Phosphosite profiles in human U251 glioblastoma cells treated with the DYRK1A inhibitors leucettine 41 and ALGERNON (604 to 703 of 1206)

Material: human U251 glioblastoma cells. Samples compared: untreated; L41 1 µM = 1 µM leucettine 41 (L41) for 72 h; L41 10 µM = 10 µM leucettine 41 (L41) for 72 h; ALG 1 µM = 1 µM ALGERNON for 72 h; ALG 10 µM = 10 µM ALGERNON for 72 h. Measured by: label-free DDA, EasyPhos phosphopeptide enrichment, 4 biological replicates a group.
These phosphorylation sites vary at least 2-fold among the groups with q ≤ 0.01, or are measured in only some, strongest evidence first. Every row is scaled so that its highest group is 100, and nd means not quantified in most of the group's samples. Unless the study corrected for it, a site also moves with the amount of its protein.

Protein phosphatase 1 regulatory subunit 7 (PPP1R7 S12) [Q15435]: untreated = 54, L41 1 µM = 60, L41 10 µM = 100, ALG 1 µM = 48, ALG 10 µM = 35; Reticulophagy regulator 3 (RETREG3 T310) [Q86VR2]: untreated = 100, L41 1 µM = 70, L41 10 µM = 28, ALG 1 µM = 59, ALG 10 µM = 36; Deoxyuridine 5'-triphosphate nucleotidohydrolase, mitochondrial (DUT S99) [P33316]: untreated = 49, L41 1 µM = 40, L41 10 µM = 48, ALG 1 µM = 60, ALG 10 µM = 100; Ribosomal protein S6 kinase alpha-5 (RPS6KA5 S376 and/or S381) [O75582]: untreated = nd, L41 1 µM = 37, L41 10 µM = 100, ALG 1 µM = 79, ALG 10 µM = nd; Talin-1 (TLN1 S425) [Q9Y490]: untreated = 46, L41 1 µM = 42, L41 10 µM = 51, ALG 1 µM = 52, ALG 10 µM = 100; Protein SON (SON S154) [P18583]: untreated = 44, L41 1 µM = nd, L41 10 µM = 44, ALG 1 µM = 39, ALG 10 µM = 100; Myristoylated alanine-rich C-kinase substrate (MARCKS S81) [P29966]: untreated = 51, L41 1 µM = 34, L41 10 µM = 35, ALG 1 µM = 45, ALG 10 µM = 100; NHS-like protein 3 (NHSL3 S929) [Q9P206]: untreated = 94, L41 1 µM = 67, L41 10 µM = 39, ALG 1 µM = 100, ALG 10 µM = 72; Myosin phosphatase Rho-interacting protein (MPRIP T542) [Q6WCQ1]: untreated = 74, L41 1 µM = 100, L41 10 µM = 96, ALG 1 µM = 59, ALG 10 µM = 29; Akirin-2 (AKIRIN2 S18) [Q53H80]: untreated = 78, L41 1 µM = 49, L41 10 µM = 42, ALG 1 µM = 53, ALG 10 µM = 100; SWI/SNF complex subunit SMARCC2 (SMARCC2 S810) [Q8TAQ2]: untreated = 32, L41 1 µM = 35, L41 10 µM = 100, ALG 1 µM = 35, ALG 10 µM = 33; Zinc finger protein 768 (ZNF768 S125) [Q9H5H4]: untreated = 58, L41 1 µM = 69, L41 10 µM = 100, ALG 1 µM = 61, ALG 10 µM = 42; Proliferation marker protein Ki-67 (MKI67 T2231) [P46013]: untreated = 46, L41 1 µM = 51, L41 10 µM = 58, ALG 1 µM = 40, ALG 10 µM = 100; Histone-lysine N-methyltransferase EZH2 (EZH2 T367) [Q15910]: untreated = 100, L41 1 µM = 91, L41 10 µM = 48, ALG 1 µM = 99, ALG 10 µM = 44; PHD finger protein 10 (PHF10 S27) [Q8WUB8]: untreated = 32, L41 1 µM = 32, L41 10 µM = 34, ALG 1 µM = 43, ALG 10 µM = 100.
Brefeldin A-inhibited guanine nucleotide-exchange protein 3 (ARFGEF3 S2061) [Q5TH69]: untreated = 59, L41 1 µM = 78, L41 10 µM = 100, ALG 1 µM = 50, ALG 10 µM = 41; SURP and G-patch domain-containing protein 2 (SUGP2 S757) [Q8IX01]: untreated = 55, L41 1 µM = 63, L41 10 µM = 100, ALG 1 µM = 49, ALG 10 µM = 35; Disks large-associated protein 5 (DLGAP5 S767) [Q15398]: untreated = 40, L41 1 µM = nd, L41 10 µM = 55, ALG 1 µM = 48, ALG 10 µM = 100; Ran-specific GTPase-activating protein (RANBP1 S14) [P43487]: untreated = 60, L41 1 µM = 44, L41 10 µM = 47, ALG 1 µM = 60, ALG 10 µM = 100; WD repeat-containing protein 75 (WDR75 S796) [Q8IWA0]: untreated = 60, L41 1 µM = 36, L41 10 µM = 41, ALG 1 µM = 56, ALG 10 µM = 100; Testis-expressed protein 10 (TEX10 T29) [Q9NXF1]: untreated = 44, L41 1 µM = 34, L41 10 µM = 31, ALG 1 µM = 49, ALG 10 µM = 100; Vimentin (VIM S22) [P08670]: untreated = 92, L41 1 µM = 100, L41 10 µM = 91, ALG 1 µM = 81, ALG 10 µM = 41; Pleckstrin homology domain-containing family G member 1 (PLEKHG1 S611) [Q9ULL1]: untreated = 53, L41 1 µM = 97, L41 10 µM = 48, ALG 1 µM = 100, ALG 10 µM = 42; Anillin (ANLN S792) [Q9NQW6]: untreated = 33, L41 1 µM = 36, L41 10 µM = 31, ALG 1 µM = 31, ALG 10 µM = 100; Protein FAM117B (FAM117B S10) [Q6P1L5]: untreated = 100, L41 1 µM = 49, L41 10 µM = 29, ALG 1 µM = nd, ALG 10 µM = nd; Zinc finger protein 446 (ZNF446 S137) [Q9NWS9]: untreated = 72, L41 1 µM = 92, L41 10 µM = 100, ALG 1 µM = 81, ALG 10 µM = 35; A-kinase anchor protein 12 (AKAP12 S780) [Q02952]: untreated = 100, L41 1 µM = 64, L41 10 µM = 44, ALG 1 µM = 74, ALG 10 µM = 94; Ataxin-2-like protein (ATXN2L S684) [Q8WWM7]: untreated = 85, L41 1 µM = 100, L41 10 µM = 39, ALG 1 µM = 71, ALG 10 µM = 45; Stromal interaction molecule 1 (STIM1 S512) [Q13586]: untreated = 58, L41 1 µM = 75, L41 10 µM = 100, ALG 1 µM = 51, ALG 10 µM = 44; Zinc finger and BTB domain-containing protein 40 (ZBTB40 S190) [Q9NUA8]: untreated = 63, L41 1 µM = 82, L41 10 µM = 100, ALG 1 µM = 61, ALG 10 µM = 44.
Proline-rich transmembrane protein 3 (PRRT3 S808) [Q5FWE3]: untreated = 63, L41 1 µM = 100, L41 10 µM = 95, ALG 1 µM = 72, ALG 10 µM = 28; Transcriptional coactivator YAP1 (YAP1 S340) [P46937]: untreated = 53, L41 1 µM = 43, L41 10 µM = 52, ALG 1 µM = 60, ALG 10 µM = 100; Non-histone chromosomal protein HMG-14 (HMGN1 S86) [P05114]: untreated = 83, L41 1 µM = 85, L41 10 µM = 100, ALG 1 µM = 58, ALG 10 µM = 46; Proliferation marker protein Ki-67 (MKI67 S2355) [P46013]: untreated = 40, L41 1 µM = 37, L41 10 µM = 42, ALG 1 µM = 35, ALG 10 µM = 100; Microtubule-associated protein 4 (MAP4 T571) [P27816]: untreated = 51, L41 1 µM = 42, L41 10 µM = 55, ALG 1 µM = 55, ALG 10 µM = 100; MAP7 domain-containing protein 1 (MAP7D1 S517) [Q3KQU3]: untreated = 56, L41 1 µM = 39, L41 10 µM = 42, ALG 1 µM = 56, ALG 10 µM = 100; Ras-related protein Rab-34, isoform NARR (RAB34 S13) [A0A1C7CYW6]: untreated = 67, L41 1 µM = 49, L41 10 µM = 41, ALG 1 µM = 88, ALG 10 µM = 100; Signal-induced proliferation-associated 1-like protein 1 (SIPA1L1 S1734) [O43166]: untreated = 72, L41 1 µM = 86, L41 10 µM = 100, ALG 1 µM = 71, ALG 10 µM = 44; Sodium-dependent phosphate transporter 1 (SLC20A1 S269) [Q8WUM9]: untreated = 82, L41 1 µM = 59, L41 10 µM = 35, ALG 1 µM = 100, ALG 10 µM = 79; LIM domain and actin-binding protein 1 (LIMA1 S490) [Q9UHB6]: untreated = 80, L41 1 µM = 55, L41 10 µM = 46, ALG 1 µM = 75, ALG 10 µM = 100; General transcription factor 3C polypeptide 4 (GTF3C4 S611) [Q9UKN8]: untreated = 78, L41 1 µM = 92, L41 10 µM = 100, ALG 1 µM = 61, ALG 10 µM = 39; Proline-rich protein 11 (PRR11 S40) [Q96HE9]: untreated = 44, L41 1 µM = nd, L41 10 µM = nd, ALG 1 µM = 42, ALG 10 µM = 100; Thymidine kinase, cytosolic (TK1 S13) [P04183]: untreated = 42, L41 1 µM = 43, L41 10 µM = 58, ALG 1 µM = 41, ALG 10 µM = 100; DNA repair protein XRCC1 (XRCC1 T453) [P18887]: untreated = 85, L41 1 µM = 76, L41 10 µM = 100, ALG 1 µM = 71, ALG 10 µM = 38; Programmed cell death 1 ligand 1 (CD274 S283) [Q9NZQ7]: untreated = 71, L41 1 µM = 50, L41 10 µM = 46, ALG 1 µM = 73, ALG 10 µM = 100.
Anillin (ANLN T472) [Q9NQW6]: untreated = 37, L41 1 µM = 28, L41 10 µM = nd, ALG 1 µM = 40, ALG 10 µM = 100; Proliferation marker protein Ki-67 (MKI67 T347) [P46013]: untreated = 44, L41 1 µM = 43, L41 10 µM = 66, ALG 1 µM = 50, ALG 10 µM = 100; Lymphokine-activated killer T-cell-originated protein kinase (PBK S32) [Q96KB5]: untreated = 42, L41 1 µM = 37, L41 10 µM = 58, ALG 1 µM = 47, ALG 10 µM = 100; Microtubule-associated protein 1B (MAP1B S1276) [P46821]: untreated = 54, L41 1 µM = 47, L41 10 µM = 52, ALG 1 µM = 57, ALG 10 µM = 100; DmX-like protein 1 (DMXL1 S1970) [Q9Y485]: untreated = 81, L41 1 µM = 100, L41 10 µM = 92, ALG 1 µM = 75, ALG 10 µM = 50; Insulin receptor substrate 2 (IRS2 T1202) [Q9Y4H2]: untreated = 43, L41 1 µM = 52, L41 10 µM = 53, ALG 1 µM = 73, ALG 10 µM = 100; Dual specificity protein kinase TTK (TTK S281) [P33981]: untreated = 49, L41 1 µM = 44, L41 10 µM = 53, ALG 1 µM = 58, ALG 10 µM = 100; Centromere protein F (CENPF S821) [P49454]: untreated = 46, L41 1 µM = 51, L41 10 µM = 82, ALG 1 µM = 51, ALG 10 µM = 100; Sodium-dependent phosphate transporter 1 (SLC20A1 S335) [Q8WUM9]: untreated = 65, L41 1 µM = 43, L41 10 µM = 41, ALG 1 µM = 75, ALG 10 µM = 100; Mitogen-activated protein kinase 1 (MAPK1 Y187) [P28482]: untreated = 37, L41 1 µM = 42, L41 10 µM = 50, ALG 1 µM = 100, ALG 10 µM = 38; Transmembrane protein 131 (TMEM131 S1649) [Q92545]: untreated = 51, L41 1 µM = 68, L41 10 µM = 37, ALG 1 µM = 100, ALG 10 µM = 56; Protein capicua homolog (CIC S2306) [Q96RK0]: untreated = 51, L41 1 µM = 100, L41 10 µM = 95, ALG 1 µM = 86, ALG 10 µM = 40; Histone H1.10 (H1-10 S31) [Q92522]: untreated = 39, L41 1 µM = 55, L41 10 µM = 100, ALG 1 µM = 41, ALG 10 µM = 46; Myristoylated alanine-rich C-kinase substrate (MARCKS S101) [P29966]: untreated = 54, L41 1 µM = 55, L41 10 µM = 49, ALG 1 µM = 61, ALG 10 µM = 100; Phosphatidylinositol 4-phosphate 5-kinase type-1 alpha (PIP5K1A S458) [Q99755]: untreated = 59, L41 1 µM = 53, L41 10 µM = 44, ALG 1 µM = 69, ALG 10 µM = 100.
Zinc finger protein 507 (ZNF507 S388) [Q8TCN5]: untreated = 38, L41 1 µM = 41, L41 10 µM = 48, ALG 1 µM = 43, ALG 10 µM = 100; Chromosome-associated kinesin KIF4A (KIF4A S1001) [O95239]: untreated = 41, L41 1 µM = 44, L41 10 µM = 65, ALG 1 µM = 38, ALG 10 µM = 100; Sickle tail protein homolog (KIAA1217 S361) [Q5T5P2]: untreated = 100, L41 1 µM = 86, L41 10 µM = 49, ALG 1 µM = 83, ALG 10 µM = 35; Cyclin-dependent kinase 16 (CDK16 S110) [Q00536]: untreated = 96, L41 1 µM = 60, L41 10 µM = 58, ALG 1 µM = 44, ALG 10 µM = 100; Serine/threonine-protein kinase 10 (STK10 S450) [O94804]: untreated = 95, L41 1 µM = 77, L41 10 µM = 42, ALG 1 µM = 100, ALG 10 µM = 76; Spatacsin (SPG11 S1958) [Q96JI7]: untreated = 86, L41 1 µM = 100, L41 10 µM = 93, ALG 1 µM = 83, ALG 10 µM = 34; Beta/gamma crystallin domain-containing protein 1 (CRYBG1 S737) [Q9Y4K1]: untreated = 47, L41 1 µM = 44, L41 10 µM = 49, ALG 1 µM = 54, ALG 10 µM = 100; Transcription intermediary factor 1-beta (TRIM28 S473) [Q13263]: untreated = 49, L41 1 µM = 69, L41 10 µM = 100, ALG 1 µM = 63, ALG 10 µM = 60; Targeting protein for Xklp2 (TPX2 T369) [Q9ULW0]: untreated = 44, L41 1 µM = 45, L41 10 µM = 63, ALG 1 µM = 49, ALG 10 µM = 100; DNA replication licensing factor MCM7 (MCM7 S500) [P33993]: untreated = 45, L41 1 µM = 56, L41 10 µM = 100, ALG 1 µM = 58, ALG 10 µM = 99; Bcl-2-associated transcription factor 1 (BCLAF1 S385) [Q9NYF8]: untreated = 83, L41 1 µM = 100, L41 10 µM = 79, ALG 1 µM = 61, ALG 10 µM = 36; Proliferation marker protein Ki-67 (MKI67 T1111) [P46013]: untreated = 40, L41 1 µM = 42, L41 10 µM = 46, ALG 1 µM = 50, ALG 10 µM = 100; Proliferation marker protein Ki-67 (MKI67 S1207) [P46013]: untreated = 47, L41 1 µM = 35, L41 10 µM = 60, ALG 1 µM = 52, ALG 10 µM = 100; Microtubule-associated protein 1A (MAP1A S1801) [P78559]: untreated = 89, L41 1 µM = 100, L41 10 µM = 87, ALG 1 µM = 84, ALG 10 µM = 48; RPA-interacting protein (RPAIN S7) [A0A0A0MSE7]: untreated = 52, L41 1 µM = 41, L41 10 µM = 48, ALG 1 µM = 54, ALG 10 µM = 100.
Exocyst complex component 4 (EXOC4 T237) [Q96A65]: untreated = 53, L41 1 µM = 48, L41 10 µM = 45, ALG 1 µM = 52, ALG 10 µM = 100; Alpha-crystallin B chain (CRYAB S59) [E9PR44]: untreated = nd, L41 1 µM = 49, L41 10 µM = 100, ALG 1 µM = 50, ALG 10 µM = 31; Beta/gamma crystallin domain-containing protein 1 (CRYBG1 S483) [Q9Y4K1]: untreated = 42, L41 1 µM = 30, L41 10 µM = 46, ALG 1 µM = 53, ALG 10 µM = 100; LIM domain only protein 7 (LMO7 S1593) [Q8WWI1]: untreated = 98, L41 1 µM = 68, L41 10 µM = 48, ALG 1 µM = 100, ALG 10 µM = 66; Pantothenate kinase 2, mitochondrial (PANK2 S168) [Q9BZ23]: untreated = 29, L41 1 µM = 86, L41 10 µM = 60, ALG 1 µM = 100, ALG 10 µM = 35; FMR1-interacting protein NUFIP2 (NUFIP2 T87) [Q7Z417]: untreated = 37, L41 1 µM = 30, L41 10 µM = 40, ALG 1 µM = 43, ALG 10 µM = 100; Nucleolar protein of 40 kDa (ZCCHC17 S114) [Q9NP64]: untreated = 54, L41 1 µM = 41, L41 10 µM = 53, ALG 1 µM = 58, ALG 10 µM = 100; RNA exonuclease 4 (REXO4 S15) [Q9GZR2]: untreated = 58, L41 1 µM = 28, L41 10 µM = 40, ALG 1 µM = 65, ALG 10 µM = 100; Phosphatidate phosphatase LPIN1 (LPIN1 S449) [Q14693]: untreated = 29, L41 1 µM = 98, L41 10 µM = 100, ALG 1 µM = 100, ALG 10 µM = 44; DIS3-like exonuclease 2 (DIS3L2 S31) [Q8IYB7]: untreated = 50, L41 1 µM = 45, L41 10 µM = 39, ALG 1 µM = 43, ALG 10 µM = 100; Palmitoyltransferase ZDHHC5 (ZDHHC5 S425) [Q9C0B5]: untreated = 93, L41 1 µM = 55, L41 10 µM = 100, ALG 1 µM = 75, ALG 10 µM = 35; Protein bicaudal D homolog 2 (BICD2 S343) [Q8TD16]: untreated = 67, L41 1 µM = 29, L41 10 µM = nd, ALG 1 µM = nd, ALG 10 µM = 100; Proliferation marker protein Ki-67 (MKI67 S538 and/or T543) [P46013]: untreated = 42, L41 1 µM = 45, L41 10 µM = 72, ALG 1 µM = 48, ALG 10 µM = 100; CLIP-associating protein 2 (CLASP2 S1029) [O75122]: untreated = 55, L41 1 µM = 45, L41 10 µM = 48, ALG 1 µM = 54, ALG 10 µM = 100; Centromere protein F (CENPF T144) [P49454]: untreated = 41, L41 1 µM = 51, L41 10 µM = 74, ALG 1 µM = 57, ALG 10 µM = 100.
Chromosome-associated kinesin KIF4A (KIF4A S953) [O95239]: untreated = 57, L41 1 µM = 70, L41 10 µM = 100, ALG 1 µM = 57, ALG 10 µM = 36; Transforming growth factor beta-1-induced transcript 1 protein (TGFB1I1 S143) [O43294]: untreated = 59, L41 1 µM = 77, L41 10 µM = 37, ALG 1 µM = 87, ALG 10 µM = 100; DNA excision repair protein ERCC-6-like (ERCC6L S1082) [Q2NKX8]: untreated = 43, L41 1 µM = 42, L41 10 µM = 39, ALG 1 µM = 48, ALG 10 µM = 100; Erbin (ERBIN S872) [Q96RT1]: untreated = 52, L41 1 µM = 82, L41 10 µM = 100, ALG 1 µM = 52, ALG 10 µM = 45; Integrin beta-4 (ITGB4 S1454) [P16144]: untreated = 40, L41 1 µM = 58, L41 10 µM = 100, ALG 1 µM = 35, ALG 10 µM = 35; Spectrin alpha chain, non-erythrocytic 1 (SPTAN1 S1217) [Q13813]: untreated = 65, L41 1 µM = 94, L41 10 µM = 100, ALG 1 µM = 66, ALG 10 µM = 43; Proteinase-activated receptor 1 (F2R S418) [P25116]: untreated = 82, L41 1 µM = 81, L41 10 µM = 45, ALG 1 µM = 100, ALG 10 µM = 55; Myocyte-specific enhancer factor 2C (MEF2C S98 and/or S110) [Q06413]: untreated = nd, L41 1 µM = 100, L41 10 µM = 75, ALG 1 µM = 30, ALG 10 µM = nd; Nestin (NES T384) [P48681]: untreated = 45, L41 1 µM = 36, L41 10 µM = 29, ALG 1 µM = 51, ALG 10 µM = 100; RNA-binding protein 25 (RBM25 S683) [P49756]: untreated = 59, L41 1 µM = 43, L41 10 µM = 49, ALG 1 µM = 51, ALG 10 µM = 100.